# Human dermal microvascular endothelial cell proteome after 1 h of different BRAF inhibitors

Microvascular endothelial cells isolated from human foreskin dermis were exposed for one hour to vehicle (DMSO) or to one of several BRAF inhibitors: dabrafenib, encorafenib or PLX8394 at 10 µM, or vemurafenib at 10 or 100 µM. These drugs are designed against the mutant BRAF V600E kinase in melanoma. In cells with normal BRAF, such as endothelium, the clinically approved ones can paradoxically activate MAPK signalling, and all can also hit other kinases. PLX8394 is a next-generation inhibitor that blocks BRAF dimerization.

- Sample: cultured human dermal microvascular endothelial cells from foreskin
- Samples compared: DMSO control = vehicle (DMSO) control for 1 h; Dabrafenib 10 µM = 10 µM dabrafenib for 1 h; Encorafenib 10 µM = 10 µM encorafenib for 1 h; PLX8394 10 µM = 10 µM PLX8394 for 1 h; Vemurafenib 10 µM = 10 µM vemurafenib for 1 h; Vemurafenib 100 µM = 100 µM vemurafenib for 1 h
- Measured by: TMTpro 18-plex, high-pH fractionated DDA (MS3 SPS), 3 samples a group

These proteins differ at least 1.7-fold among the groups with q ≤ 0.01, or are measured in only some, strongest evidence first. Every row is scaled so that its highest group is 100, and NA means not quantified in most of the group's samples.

gene	protein_name	DMSO control	Dabrafenib 10 µM	Encorafenib 10 µM	PLX8394 10 µM	Vemurafenib 10 µM	Vemurafenib 100 µM
TXNIP	Thioredoxin-interacting protein	95	98	93	100	91	36
TMBIM6	Bax inhibitor 1	98	95	100	98	98	40
TSPYL2	Testis-specific Y-encoded-like protein 2	100	59	99	94	68	29
WLS	Protein wntless homolog	100	99	100	88	82	48
FUNDC2	FUN14 domain-containing protein 2	95	98	100	100	100	48
PLIN2	Perilipin-2	96	94	88	94	100	41
MRFAP1	MORF4 family-associated protein 1	100	96	89	86	96	52
COMP	Cartilage oligomeric matrix protein	82	58	100	75	54	39
CCND1	G1/S-specific cyclin-D1	100	88	81	82	91	52
BGN	Biglycan	97	97	100	87	91	48
C3	Complement C3	86	66	100	75	60	47
COL1A1	Collagen alpha-1(I) chain	81	61	100	78	59	41
PDE4B	3',5'-cyclic-AMP phosphodiesterase 4B	79	97	73	100	94	57
POSTN	Periostin	86	90	100	84	78	50
IL32	Interleukin-32	100	82	86	77	96	50
LTBP2	Latent-transforming growth factor beta-binding protein 2	100	94	96	89	90	55
C4A	Complement C4-A	83	70	100	75	62	53
TCF12	Transcription factor 12	62	65	100	75	55	64
ATP7B	Copper-transporting ATPase 2	93	70	100	81	65	52
MT2A	Metallothionein-2	92	80	71	56	84	100

Nearly all the proteins that vary are lowest with 100 µM vemurafenib, where extracellular matrix components such as collagen I alpha-1, biglycan, periostin, LTBP2 and COMP drop to roughly 40–55% of their highest level. TXNIP, Bax inhibitor 1 and perilipin-2 fall similarly, while metallothionein-2 is highest in this group. Because exposure lasted only one hour, the matrix losses more likely reflect detachment of deposited matrix than reduced synthesis, and collagen I and COMP may partly come from residual fibroblasts in the primary cultures.